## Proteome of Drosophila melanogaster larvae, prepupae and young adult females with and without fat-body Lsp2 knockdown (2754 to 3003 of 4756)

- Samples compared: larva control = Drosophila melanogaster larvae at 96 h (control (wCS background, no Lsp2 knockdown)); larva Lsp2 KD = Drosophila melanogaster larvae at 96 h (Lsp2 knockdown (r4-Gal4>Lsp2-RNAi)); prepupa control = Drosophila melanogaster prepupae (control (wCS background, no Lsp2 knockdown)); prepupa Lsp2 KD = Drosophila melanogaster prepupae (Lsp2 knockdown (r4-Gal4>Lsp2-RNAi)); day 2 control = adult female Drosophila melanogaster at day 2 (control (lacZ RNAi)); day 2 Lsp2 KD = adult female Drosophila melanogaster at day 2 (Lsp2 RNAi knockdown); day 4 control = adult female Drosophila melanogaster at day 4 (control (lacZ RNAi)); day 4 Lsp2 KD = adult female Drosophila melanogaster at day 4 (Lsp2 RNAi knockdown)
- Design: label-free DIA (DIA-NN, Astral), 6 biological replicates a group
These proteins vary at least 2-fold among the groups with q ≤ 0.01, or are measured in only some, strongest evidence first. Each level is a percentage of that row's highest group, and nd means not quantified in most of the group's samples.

| Symbol | Description | larva control | larva Lsp2 KD | prepupa control | prepupa Lsp2 KD | day 2 control | day 2 Lsp2 KD | day 4 control | day 4 Lsp2 KD |
| --- | --- | --- | --- | --- | --- | --- | --- | --- | --- |
| CoRest | REST corepressor | 100 | 82 | 49 | 48 | 48 | 46 | 45 | 46 |
| ClC-a | Chloride channel protein 2 | nd | nd | 17 | 48 | 98 | 100 | 87 | 90 |
| Vdup1 | FI21816p1 | 39 | 54 | 35 | 44 | 100 | 91 | 77 | 93 |
| IntS12 | Integrator complex subunit 12 | nd | nd | 22 | 27 | 96 | 87 | 100 | 97 |
| CG3430 | Mini-chromosome maintenance complex-binding protein | 35 | nd | 98 | 100 | 38 | 35 | 37 | 35 |
| Dmel\CG15369 | GEO12084p1 | 25 | 24 | 100 | 39 | 46 | 42 | 50 | 33 |
| frj | Membrane-bound acylglycerophosphatidylinositol O-acyltransferase frj | 32 | 37 | 61 | 82 | 86 | 100 | 94 | 80 |
| bor | ATPase family AAA domain-containing protein 3A homolog | 73 | 100 | 46 | 70 | 71 | 69 | 73 | 73 |
| Dmel\CG31360 | GEO09656p1 | nd | nd | 100 | 71 | 82 | 61 | 25 | 33 |
| CG5721 | Armadillo repeat-containing protein 6 homolog | 57 | 55 | 100 | 97 | 42 | 54 | 47 | 46 |
| FCHo2 | Uncharacterized protein, isoform A | 47 | 47 | 50 | 47 | 92 | 93 | 99 | 100 |
| dokb | RH45712p | nd | nd | 50 | 35 | 87 | 85 | 100 | 92 |
| Dus1 | tRNA-dihydrouridine(16/17) synthase | 100 | nd | 63 | 41 | 25 | 24 | 28 | 24 |
| Uba1 | E1 ubiquitin-activating enzyme | 49 | 52 | 100 | 97 | 93 | 97 | 94 | 100 |
| ima | LD36653p | 29 | nd | 56 | 62 | 95 | 99 | 100 | 96 |
| Damm | Daydream | 100 | 78 | 25 | 22 | nd | nd | nd | nd |
| Galphai | G protein alpha i subunit | nd | nd | 51 | 42 | 93 | 97 | 97 | 100 |
| Dmel\CG9903 | P3 protein | 18 | 27 | 90 | 100 | nd | nd | nd | nd |
| CG6676 | GH13859p | nd | nd | nd | nd | 17 | 14 | 100 | 65 |
| hop | Tyrosine-protein kinase hopscotch | 89 | 63 | 94 | 100 | 49 | 50 | 44 | 46 |
| Dmel\CG7488 | GTPase Era, mitochondrial | 44 | 41 | 59 | 61 | 100 | 91 | 70 | 60 |
| boca | LDLR chaperone boca | 100 | 96 | 67 | 66 | 50 | 55 | 48 | 47 |
| Mecr | Enoyl-[acyl-carrier-protein] reductase, mitochondrial | 83 | 89 | 50 | 49 | 95 | 90 | 100 | 99 |
| Pkcdelta | Protein kinase C delta, isoform E | 45 | 47 | 60 | 60 | 93 | 100 | 79 | 88 |
| Inx3 | Innexin inx3 | 47 | 33 | 100 | 90 | 73 | 84 | 75 | 77 |
| BEST:CK00246 | Novel acetylcholine receptor chaperone | nd | nd | 28 | 20 | 67 | 100 | 75 | 60 |
| IntS8 | Integrator complex subunit 8 | 100 | 80 | 34 | 39 | 27 | 29 | 26 | 29 |
| Bcat | Branched-chain-amino-acid aminotransferase | 81 | 100 | 64 | 76 | 41 | 32 | 27 | 35 |
| mRpS7 | Small ribosomal subunit protein uS7m | 90 | 100 | 42 | 45 | 45 | 45 | 65 | 62 |
| Fkbp59 | FK506-binding protein 59 | 100 | 83 | 81 | 74 | 46 | 46 | 45 | 44 |
| btsz | Bitesize, isoform I | 57 | 50 | 46 | 45 | 100 | 96 | 88 | 92 |
| Dmel\CG1407 | Palmitoyltransferase | 100 | 90 | 55 | 75 | 34 | 33 | 35 | 35 |
| Dmel\CG1607 | GH11014p | nd | nd | 29 | 24 | 100 | 89 | 91 | 97 |
| Pdp | GM14286p | nd | nd | 40 | 44 | 85 | 81 | 97 | 100 |
| by | Blistery, isoform A | 58 | 50 | 47 | 45 | 100 | 91 | 85 | 87 |
| tutl | Turtle, isoform H | nd | nd | 14 | nd | 99 | 94 | 93 | 100 |
| Dmel\CG3356 | HECT-type E3 ubiquitin transferase | nd | 42 | 63 | 68 | 80 | 90 | 96 | 100 |
| Cdep | Chondrocyte-derived ezrin-like domain containing protein, isoform G | 62 | 65 | 47 | 43 | 100 | 86 | 94 | 88 |
| msn | non-specific serine/threonine protein kinase | 48 | 49 | 76 | 74 | 91 | 81 | 100 | 95 |
| Mes2 | Mesoderm-expressed 2, isoform C | nd | nd | nd | 24 | 100 | 75 | 88 | 96 |
| Dmel\CG7453 | Uncharacterized protein | 79 | 60 | 52 | 100 | 37 | 42 | 30 | 29 |
| Sbf | SET domain binding factor, isoform B | 70 | 71 | 46 | 47 | 100 | 92 | 95 | 97 |
| Sptr | Sepiapterin reductase | 53 | 42 | 89 | 98 | 94 | 93 | 100 | 84 |
| Dmel\CG6106 | allantoinase | nd | nd | 92 | 100 | 31 | 29 | 35 | 36 |
| Dmel\CG3655 | Glycosyltransferase family 92 protein | 96 | 81 | 91 | 100 | 32 | 30 | 36 | 40 |
| Dmel\CG6013 | GH10002p | 100 | 66 | 98 | 94 | 39 | 39 | 32 | 29 |
| Acadvl | Very long-chain specific acyl-CoA dehydrogenase, mitochondrial | 50 | 57 | 58 | 67 | 78 | 94 | 100 | 97 |
| Tim14 | Mitochondrial import inner membrane translocase subunit TIM14 | nd | nd | 35 | 42 | 97 | 100 | 93 | 97 |
| Dmel\CG3868 | Uncharacterized protein | 24 | 24 | 20 | 100 | nd | nd | nd | nd |
| Cyp4ad1 | Probable cytochrome P450 4ad1 | 80 | 77 | 73 | 100 | 65 | 62 | 32 | 33 |
| Elp6 | Elongator complex protein 6 | 52 | 53 | 41 | 43 | 95 | 86 | 100 | 93 |
| Rpt4 | Regulatory particle triple-A ATPase 4 | 58 | 51 | 90 | 100 | 50 | 51 | 55 | 54 |
| SPARC | BM-40 | 99 | 100 | 48 | 54 | 43 | 42 | 49 | 50 |
| Jasper | JIL-1 anchoring and stabilizing protein, isoform A | 97 | 100 | 76 | 72 | 43 | 45 | 51 | 53 |
| Dmel\CG13088 | AT02038p | 41 | 40 | 96 | 100 | 43 | 39 | 32 | 35 |
| Dmel\CG5958 | MIP26555p1 | 56 | 43 | 100 | 69 | 50 | 66 | 71 | 78 |
| Pdpr | FI22513p1 | 49 | 47 | 57 | 61 | 74 | 78 | 100 | 99 |
| Dmel\CG46459 | Mitochondrial nucleoid factor 1 | 35 | 37 | 72 | 53 | 100 | 97 | 76 | 81 |
| Dmel\CG9717 | RE02508p | nd | nd | 27 | 35 | 96 | 100 | 90 | 89 |
| Cyt-c-p | Cytochrome c-2 | 28 | 35 | 52 | 45 | 73 | 84 | 100 | 76 |
| SMC5 | Structural maintenance of chromosomes protein 5 | 94 | 100 | 100 | 83 | 27 | nd | 32 | 30 |
| Dmel\CG10376 | SD03870p | 97 | 78 | 44 | 41 | 93 | 88 | 100 | 99 |
| Uros1 | uroporphyrinogen-III synthase | nd | nd | 46 | 41 | 100 | 93 | 77 | 68 |
| muskelin | FI21269p1 | 100 | 72 | 32 | 33 | 34 | 36 | 41 | 37 |
| polybromo | Polybromo | 51 | 43 | 61 | 59 | 100 | 92 | 94 | 88 |
| rush | Pleckstrin homology domain-containing family F member 1 homolog | 47 | 47 | 46 | 48 | 87 | 86 | 90 | 100 |
| mop | Myopic | 49 | 46 | 93 | 100 | 70 | 71 | 86 | 83 |
| Adck5 | AarF domain containing kinase 5, isoform A | 52 | 56 | 39 | 38 | 100 | 96 | 74 | 71 |
| SCAR | Wiskott-Aldrich syndrome protein family member | 62 | 72 | 49 | 47 | 98 | 88 | 95 | 100 |
| mRpS29 | Small ribosomal subunit protein mS29 | 45 | 45 | 47 | 50 | 72 | 81 | 99 | 100 |
| Fmo-2 | Flavin-containing monooxygenase | 54 | 44 | 38 | 45 | 66 | 64 | 100 | 76 |
| Desat1 | Desaturase 1, isoform A | 100 | 95 | 31 | 34 | 40 | 51 | 62 | 47 |
| ATP6AP2 | ATPase H(+)-transporting accessory protein 2 | 82 | 56 | 100 | 70 | 60 | 67 | 41 | 44 |
| Ntf-2 | MIP14975p | 44 | 35 | 100 | 97 | 59 | 59 | 61 | 60 |
| Dmel\CG15739 | RE04130p | 25 | nd | 35 | 30 | 82 | 82 | 100 | 84 |
| Dmel\CG3505 | CLIP domain-containing serine protease | nd | nd | 65 | 100 | 32 | 55 | 37 | 50 |
| Gbp3 | GEO08278p1 | 64 | 56 | 86 | 100 | 39 | 32 | 33 | 29 |
| Hr3 | Hormone receptor 3, isoform I | nd | nd | 100 | 76 | 25 | 24 | 31 | 31 |
| zormin | Zormin, isoform J | 76 | 81 | 90 | 100 | 45 | 64 | 41 | 48 |
| Dmel\CG3589 | Peroxisomal leader peptide-processing protease | nd | nd | 60 | 100 | 25 | 29 | 38 | 41 |
| sktl | Phosphatidylinositol 4-phosphate 5-kinase type-1 sktl | 100 | 79 | 65 | 71 | 39 | 38 | 42 | 42 |
| Capr | Caprin homolog | 49 | 50 | 100 | 87 | 55 | 57 | 59 | 61 |
| Lamtor3 | Ragulator complex protein LAMTOR3 homolog | 95 | 61 | 77 | 100 | 18 | 35 | 10 | 29 |
| Dmel\CG7943 | SD08549p | 30 | 39 | 32 | 35 | 100 | 97 | 90 | 91 |
| Dmel\CG6225 | RE14195p | 31 | 53 | 36 | 28 | 95 | 88 | 100 | 96 |
| Vps28 | Vacuolar protein sorting-associated protein 28 homolog | nd | nd | 35 | 36 | 79 | 100 | 91 | 88 |
| Est-P | Esterase P | 18 | nd | 100 | 93 | nd | nd | nd | nd |
| Dmel\CG9205 | LD10220p | 36 | nd | 48 | 52 | 100 | 85 | 82 | 81 |
| bocks | LEM domain-containing protein Bocksbeutel | 100 | 89 | 67 | 70 | 53 | 50 | 44 | 40 |
| CG14308 | Uncharacterized protein, isoform C | 41 | nd | 39 | 48 | 100 | 94 | 87 | 92 |
| Gasp | Gasp, isoform A | 52 | 50 | 54 | 40 | 100 | 96 | 56 | 78 |
| spartin | Protein spartin | 40 | nd | 49 | 51 | 100 | 89 | 76 | 59 |
| Smox | Mothers against decapentaplegic homolog | nd | nd | 93 | 100 | 48 | 49 | 34 | 33 |
| Dmel\CG9799 | LD47749p | 39 | 45 | 100 | 94 | 75 | 78 | 65 | 64 |
| Dmel\CG18428 | ADP-ribosylation factor-like protein 6-interacting protein 4 | 43 | 100 | 21 | 23 | 26 | 24 | 35 | 34 |
| Idua | Alpha-L-iduronidase | nd | nd | 47 | 35 | 92 | 98 | 97 | 100 |
| EG:BACR25B3.6 | EG:BACR25B3.6 protein | nd | nd | 22 | 37 | 81 | 100 | 71 | 85 |
| Drice | Caspase drICE | 50 | nd | 43 | 37 | 96 | 85 | 100 | 100 |
| pit | Probable ATP-dependent RNA helicase pitchoune | 83 | 85 | 100 | 90 | 51 | 50 | 49 | 46 |
| br | Broad-complex core protein isoform 6 | nd | nd | 100 | 88 | 21 | 21 | nd | 10 |
| Dmel\CG13676 | Uncharacterized protein, isoform A | nd | nd | 21 | nd | 93 | 100 | 45 | 55 |
| Dmel\CG13126 | RE01590p | 76 | 100 | 41 | 43 | 35 | 36 | 40 | 39 |
| Tmem70 | Transmembrane protein 70 homolog, mitochondrial | 85 | 100 | 31 | 35 | 32 | 31 | 35 | 39 |
| Dmel\CG14883 | FI21838p1 | nd | nd | 44 | 31 | 100 | 91 | 84 | 84 |
| Gk1 | glycerol kinase | 57 | 58 | 100 | 79 | 37 | 42 | 68 | 62 |
| vito | Nucleolar protein 12 | 99 | 100 | 84 | 86 | 72 | 65 | 37 | 31 |
| Rab5 | Ras-related protein Rab5 | 47 | 46 | 86 | 79 | 88 | 100 | 98 | 99 |
| Dmel\CG10211 | LD42267p | 85 | 62 | 100 | 92 | 46 | 54 | 49 | 54 |
| Nha2 | Na[+]/H[+] hydrogen antiporter 2, isoform B | nd | nd | 35 | 25 | 100 | 86 | 89 | 67 |
| plx | Pollux, isoform E | 50 | nd | 41 | 48 | 93 | 76 | 97 | 100 |
| Dmel\CG14434 | CG14434-PA | 99 | 89 | 91 | 100 | 52 | 41 | 48 | 44 |
| Npc2a | NPC intracellular cholesterol transporter 2 homolog a | 50 | 28 | 75 | 88 | 89 | 90 | 100 | 94 |
| x16 | Serine/arginine-rich splicing factor x16 | nd | nd | 55 | 37 | 85 | 81 | 99 | 100 |
| Fdx2 | Adrenodoxin-like protein 2, mitochondrial | 100 | 98 | 84 | 92 | 36 | 41 | 50 | 44 |
| Dmel\CG2247 | Uncharacterized protein, isoform D | 100 | 85 | 92 | 95 | 42 | 47 | 44 | 42 |
| mRpL39 | Large ribosomal subunit protein mL39 | 89 | 100 | 50 | 43 | 43 | 39 | 50 | 45 |
| Dmel\CG3746 | GEO07911p1 | nd | nd | 30 | nd | 84 | 100 | 66 | 100 |
| Dmel\CG12241 | RUN and TBC1 domain-containing protein 3 | 36 | 43 | 99 | 100 | 58 | 59 | 62 | 59 |
| Mkrn1 | RING-type E3 ubiquitin transferase | nd | nd | 100 | 72 | 23 | 34 | 35 | 42 |
| Dmac2 | Distal membrane arm assembly component 2 | 75 | 69 | 46 | 41 | 100 | 92 | 86 | 81 |
| COX5A | Cytochrome c oxidase subunit 5A, mitochondrial | 80 | 70 | 64 | 37 | 91 | 81 | 98 | 100 |
| Hsl | Hormone-sensitive lipase, isoform A | nd | nd | 32 | 39 | 100 | 95 | 83 | 91 |
| Dmel\CG8249 | FI02132p | 31 | 37 | 71 | 57 | 60 | 62 | 100 | 82 |
| RhoGAP93B | Rho GTPase-activating protein 39 | nd | nd | 44 | 46 | 80 | 80 | 95 | 100 |
| Epp | Ecdysteroid-phosphate phosphatase | nd | nd | 42 | 37 | 85 | 70 | 100 | 96 |
| Dmel\CG1513 | Oxysterol-binding protein | 51 | 48 | 54 | 52 | 100 | 89 | 77 | 78 |
| Ude | Uracil-DNA degrading factor, isoform B | 69 | 100 | 89 | 66 | 39 | 43 | 63 | 68 |
| aus | Argus, isoform B | 47 | 36 | 44 | 41 | 93 | 80 | 87 | 100 |
| Cyp6g2 | Probable cytochrome P450 6g2 | nd | nd | 24 | 25 | 69 | 100 | 81 | 92 |
| Icmt | Protein-S-isoprenylcysteine O-methyltransferase | 79 | 74 | 93 | 100 | 40 | 32 | 24 | 24 |
| vir-1 | GH02216p | 53 | 26 | 81 | 100 | 47 | 55 | 30 | 31 |
| orb2 | Orb2, isoform J | nd | nd | 45 | 32 | 97 | 100 | 99 | 94 |
| Nurf-38 | Inorganic pyrophosphatase | 100 | 94 | 66 | 62 | 55 | 57 | 41 | 39 |
| SpdS | Spermidine synthase, isoform A | 58 | 48 | 49 | 45 | 96 | 100 | 77 | 64 |
| Sid | IP21418p | nd | nd | 100 | 67 | nd | 16 | nd | 29 |
| CtsL3 | cathepsin L | nd | nd | 95 | 30 | 70 | 48 | 91 | 100 |
| GstD3 | Inactive glutathione S-transferase D3 | 46 | 36 | 100 | 73 | 49 | 54 | 51 | 55 |
| Der-1 | Derlin-1 | 40 | 49 | 36 | 44 | 94 | 100 | 80 | 90 |
| CRIF | Large ribosomal subunit protein mL64 | 69 | 100 | 39 | 37 | 48 | 50 | 57 | 54 |
| CG4953 | Probable trafficking protein particle complex subunit 13 homolog | 51 | 41 | 51 | 54 | 100 | 91 | 92 | 95 |
| blw | ATP synthase subunit alpha, mitochondrial | 59 | 65 | 55 | 50 | 100 | 90 | 94 | 91 |
| Dmel\CG12576 | RE18169p | 40 | 39 | 94 | 100 | 56 | 58 | 49 | 47 |
| BcDNA:LD24586 | Ribosome biogenesis regulatory protein | 50 | 57 | 100 | 88 | 57 | 54 | 45 | 38 |
| RhoGAP102A | Rho GTPase activating protein at 102A, isoform D | nd | nd | 100 | 83 | 47 | 44 | 39 | 35 |
| Dmel\CG18547 | IP11040p | 71 | 100 | 68 | 78 | 43 | 41 | 62 | 43 |
| Dmel\CG32109 | RE60105p | 39 | 44 | 100 | 90 | 63 | 61 | 34 | 38 |
| GstO2 | Glutathione S transferase O2, isoform B | 74 | 77 | 100 | 89 | 46 | 44 | 45 | 47 |
| Dmel\CG16756 | lysozyme | 100 | 60 | 23 | 25 | 48 | 51 | 58 | 39 |
| mRpS18C | GEO10172p1 | 91 | 100 | 48 | 49 | 43 | 41 | 56 | 56 |
| how | Protein held out wings | 42 | 39 | 54 | 53 | 86 | 87 | 90 | 100 |
| gh06087 | Uncharacterized protein, isoform A | nd | 49 | 40 | 40 | 100 | 95 | 89 | 79 |
| Dmel\CG12091 | Protein phosphatase | nd | nd | 35 | 40 | 34 | 32 | 100 | 82 |
| Pdk | Protein-serine/threonine kinase | 57 | 47 | 57 | 95 | 96 | 100 | 96 | 96 |
| Miro | Mitochondrial Rho GTPase | 59 | 52 | 54 | 47 | 92 | 88 | 100 | 98 |
| Dmel\CG14445 | Uncharacterized protein, isoform C | 59 | 76 | 46 | 39 | 100 | 89 | 76 | 75 |
| Dmel\CG8888 | GH26015p | 61 | 49 | 100 | 90 | 54 | 52 | 48 | 47 |
| Dmel\CG3223 | GH08043p | 46 | 39 | 100 | 95 | 55 | 56 | 57 | 58 |
| verm | Vermiform, isoform I | 100 | 93 | 75 | 57 | 64 | 53 | 42 | 53 |
| zetaTry | Trypsin zeta | 51 | 100 | 18 | 29 | nd | nd | nd | nd |
| CG10038 | FAM172 family protein homolog CG10038 | 44 | 41 | 85 | 86 | 86 | 89 | 97 | 100 |
| Sec61beta | Protein transport protein Sec61 subunit beta | 57 | 46 | 100 | 97 | 41 | 48 | 43 | 38 |
| CG30493;CG30496;l(2)08492 | RE73310p | 84 | 96 | 16 | 21 | 88 | 100 | 99 | 100 |
| Sec24CD | Secretory 24CD, isoform C | 53 | 48 | 93 | 100 | 90 | 93 | 86 | 90 |
| Tsp42Ee | Tetraspanin | 72 | 100 | 69 | 52 | 31 | 39 | 36 | 44 |
| Psf1 | DNA replication complex GINS protein PSF1 | nd | nd | 100 | 93 | 32 | 22 | 38 | 36 |
| CG2182 | Gametogenetin-binding protein 2-like | 87 | 100 | 46 | 50 | 37 | 36 | 35 | 35 |
| CT11439 | Leucine-rich repeat protein soc-2 homolog | 39 | nd | 92 | 100 | 58 | 60 | 64 | 66 |
| alpha-Est9 | Carboxylic ester hydrolase | 63 | 100 | 29 | 46 | 37 | 36 | 44 | 38 |
| GluRIID | FI23915p1 | 87 | 100 | 68 | 43 | 26 | nd | 31 | 33 |
| eIF2D | Eukaryotic translation initiation factor 2D | 42 | 44 | 86 | 85 | 77 | 94 | 97 | 100 |
| RpS21 | Small ribosomal subunit protein eS21 | 100 | 63 | 30 | 31 | 52 | 59 | 62 | 59 |
| mRpS2 | Mitochondrial ribosomal protein S2 | 49 | 48 | 91 | 100 | 40 | 42 | 59 | 51 |
| Mtap | S-methyl-5'-thioadenosine phosphorylase | 100 | 100 | 80 | 70 | 50 | 52 | 52 | 44 |
| simj | Simjang, isoform D | 30 | nd | 63 | 57 | 99 | 88 | 93 | 100 |
| CG32281 | tRNA (guanine(37)-N(1))-methyltransferase | 86 | 100 | 58 | 66 | 36 | 32 | 42 | 39 |
| Dmel\CG17841 | BcDNA.GH12326 | 100 | nd | 27 | 31 | 64 | 87 | 69 | 60 |
| AOX2 | Aldehyde oxidase 2 | 100 | 45 | 18 | 18 | nd | nd | nd | nd |
| BcDNA:LP02641 | Kelch-like protein diablo | 51 | nd | 79 | 100 | 28 | 32 | 48 | 49 |
| CG14286 | UPF0488 protein CG14286 | 97 | 64 | 100 | 79 | 39 | 35 | 46 | 42 |
| Prosap | Prosap, isoform D | nd | nd | 44 | 46 | 100 | 88 | 81 | 89 |
| Pi3K59F | Phosphatidylinositol 3-kinase catalytic subunit type 3 | 100 | 59 | 27 | 27 | 52 | 54 | 55 | 52 |
| SNF4Agamma | LD22662p | 54 | 50 | 75 | 80 | 99 | 97 | 94 | 100 |
| mub | Mushroom-body expressed, isoform G | 48 | 50 | 50 | 53 | 93 | 92 | 99 | 100 |
| Urod | Uroporphyrinogen decarboxylase | 39 | 39 | 100 | 95 | 79 | 82 | 98 | 92 |
| ND-AGGG | GEO11417p1 | 48 | 45 | 74 | 50 | 100 | 96 | 94 | 93 |
| EG:22E5.5 | SD06560p | 46 | 53 | 72 | 100 | 46 | 49 | 55 | 57 |
| PolD3 | DNA polymerase delta subunit 3 | nd | nd | 100 | 66 | 29 | 24 | 33 | 30 |
| Tsp29Fa | Tetraspanin | 100 | 90 | 45 | 46 | nd | nd | nd | nd |
| BcDNA:RH70154 | FI09204p | 95 | 71 | 100 | 66 | 50 | 74 | 22 | 77 |
| r-l | Uridine 5'-monophosphate synthase | 52 | 56 | 98 | 100 | 46 | 46 | 51 | 52 |
| Zif | LD25151p | nd | nd | 40 | 38 | 98 | 96 | 96 | 100 |
| DAAM | Dishevelled associated activator of morphogenesis, isoform D | nd | nd | 40 | 43 | 92 | 100 | 91 | 94 |
| BG:DS09217.4 | Leucine carboxyl methyltransferase 1 | 56 | 54 | 45 | 38 | 96 | 100 | 74 | 84 |
| mRpS28 | FI07234p | 88 | 100 | 44 | 40 | 40 | 40 | 60 | 56 |
| Kr-h2 | Krueppel homolog 2 | 63 | 66 | 100 | 97 | 47 | 48 | 49 | 44 |
| MTA1-like | Metastasis associated 1-like, isoform D | 50 | 39 | 94 | 95 | 100 | 91 | 84 | 89 |
| Dmel\CG14984 | GEO10764p1 | nd | nd | 100 | 62 | 23 | 32 | 29 | 34 |
| Dmel\CG17272 | Myosin-2 essential light chain | 71 | 100 | 47 | 50 | 33 | 35 | 30 | 34 |
| RpI1 | DNA-directed RNA polymerase I subunit RPA1 | 100 | 96 | 95 | 94 | 70 | 61 | 48 | 43 |
| trmt44 | Probable tRNA (uracil-O(2)-)-methyltransferase | nd | nd | 100 | 97 | 29 | 33 | 46 | 42 |
| Dmel\CG11279 | GEO07182p1 | 58 | 63 | 26 | 29 | 100 | 86 | 42 | 44 |
| Hrb98DE | Heterogeneous nuclear ribonucleoprotein A1 | 89 | 100 | 49 | 44 | 92 | 81 | 79 | 85 |
| l(2)SH0542 | IP20706p | 46 | 46 | 15 | 33 | 74 | 74 | 100 | 95 |
| Dmel\CG8003 | LD35289p | 52 | 45 | 100 | 97 | 81 | 79 | 72 | 68 |
| CHKov1 | CHK domain ov1 | nd | nd | 69 | 100 | 25 | 21 | 21 | nd |
| Dmel\CG3860 | Oxysterol-binding protein | 73 | 61 | 35 | 54 | 100 | 93 | 79 | 75 |
| LUBEL | E3 ubiquitin-protein ligase lubel | 71 | 79 | 39 | 27 | 95 | 85 | 100 | 92 |
| Sirt4 | NAD-dependent protein deacylase Sirt4 | nd | 52 | 45 | 50 | 100 | 99 | 95 | 96 |
| Dmel\CG16762 | LP12691p | 16 | 46 | 59 | 100 | nd | nd | nd | nd |
| ATPsynCF6 | ATP synthase-coupling factor 6, mitochondrial | 82 | 100 | 39 | 36 | 43 | 48 | 40 | 42 |
| Amnionless | Protein amnionless | 58 | 55 | 87 | 100 | 33 | 32 | 29 | 19 |
| Dmel\CG8892 | UBX domain-containing protein 7 | 58 | 71 | 83 | 100 | 57 | 63 | 44 | 43 |
| raw | Raw, isoform A | 45 | 51 | 79 | 99 | 88 | 89 | 100 | 99 |
| Fntb | Protein farnesyltransferase subunit beta | 37 | 57 | 48 | 41 | 100 | 95 | 78 | 82 |
| pnut | Protein peanut | 48 | 55 | 94 | 100 | 74 | 73 | 91 | 94 |
| ome | Venom dipeptidyl peptidase 4 | 56 | 54 | 51 | 48 | 98 | 95 | 95 | 100 |
| A16 | LD10135p | 84 | 100 | 37 | 37 | 35 | 33 | 32 | 32 |
| ssp7 | GEO09608p1 | 100 | 55 | 42 | 23 | 73 | 79 | 61 | 57 |
| Dmel\CG13850 | GH07286p | 92 | 100 | 46 | 53 | 88 | 86 | 100 | 91 |
| Dmel\CG7523 | Transmembrane protein 192 | nd | nd | 99 | 100 | 37 | 43 | 29 | 32 |
| Dmel\CG7255 | Uncharacterized protein, isoform F | 24 | 20 | 97 | 100 | nd | nd | nd | nd |
| sev | Protein sevenless | nd | nd | 47 | 43 | 100 | 82 | 75 | 76 |
| Hrs | Hepatocyte growth factor-regulated tyrosine kinase substrate | 60 | 49 | 91 | 100 | 42 | 45 | 47 | 53 |
| Adar | Adenosine deaminase acting on RNA, isoform Q | nd | nd | 38 | 34 | 63 | 66 | 99 | 100 |
| Mtx2 | LD33138p | 46 | 48 | 38 | 37 | 88 | 96 | 96 | 100 |
| eIF4EHP | Eukaryotic translation initiation factor 4E homologous protein, isoform D | 88 | 100 | 60 | 67 | 33 | 38 | 34 | 41 |
| RpL26 | Large ribosomal subunit protein uL24 | 52 | 57 | 100 | 97 | 39 | 46 | 47 | 44 |
| EG:8D8.4 | EG:8D8.4 protein | 87 | 70 | 100 | 83 | 47 | 47 | 37 | 38 |
| Fundc1 | RE45833p | 46 | 46 | 96 | 84 | 86 | 100 | 92 | 99 |
| Dmel\CG11131 | RE03780p | 51 | 100 | 19 | 22 | nd | nd | nd | nd |
| Hsp67Ba | Heat shock protein 67B1 | 40 | nd | 83 | 93 | 100 | 85 | 49 | 54 |
| Glyctk | Glycerate kinase | 45 | 47 | 52 | 65 | 78 | 76 | 100 | 74 |
| Dmel\CG6974 | Metalloendopeptidase | nd | nd | nd | nd | 100 | 72 | 23 | 25 |
| Dmel\CG11523 | GEO05133p1 | nd | nd | 37 | 43 | 100 | 88 | 80 | 83 |
| Dmel\CG32085 | FI04525p | nd | nd | 29 | nd | 100 | 91 | 100 | 100 |
| promL | Prominin-like protein | nd | nd | 49 | 61 | 100 | 91 | 82 | 83 |
| Trf2 | TATA box-binding protein-like 1 | 57 | 60 | 100 | 68 | 34 | 35 | 37 | 43 |
| Apt1 | palmitoyl-protein hydrolase | 73 | 100 | 35 | 41 | 45 | 36 | 54 | 53 |
| DCTN3-p24 | CG9893 protein | 48 | 48 | 61 | 62 | 85 | 87 | 95 | 100 |
| Src64B | Tyrosine-protein kinase Src64B | 46 | 47 | 69 | 60 | 99 | 100 | 75 | 78 |
| spg | Sponge, isoform F | nd | nd | 41 | 38 | 95 | 100 | 89 | 94 |
| Zip99C | Zinc transporter ZIP13 homolog | 85 | 100 | 38 | 66 | 38 | 36 | 44 | 38 |
| Dmel\CG9259 | IP12580p1 | 33 | 35 | 88 | 100 | nd | nd | nd | nd |
| Polr2B | DNA-directed RNA polymerase II subunit RPB2 | 90 | 100 | 56 | 55 | 43 | 44 | 48 | 46 |
| RpS7 | Small ribosomal subunit protein eS7 | 59 | 52 | 100 | 74 | 41 | 50 | 48 | 44 |
| hfp | Poly(U)-binding-splicing factor hfp | nd | nd | 47 | 43 | 100 | 95 | 73 | 73 |
| Dmel\CG12025 | RH22148p | nd | nd | 27 | 36 | 86 | 100 | 60 | 66 |
| Dmel\CG3706 | EG:BACR7A4.20 protein | 100 | 83 | 28 | 28 | nd | nd | nd | nd |
| Sas10 | Something about silencing protein 10 | 22 | 24 | 100 | 79 | 23 | 28 | 28 | 22 |
| EndoG | Endonuclease | nd | nd | 46 | 41 | 97 | 100 | 84 | 88 |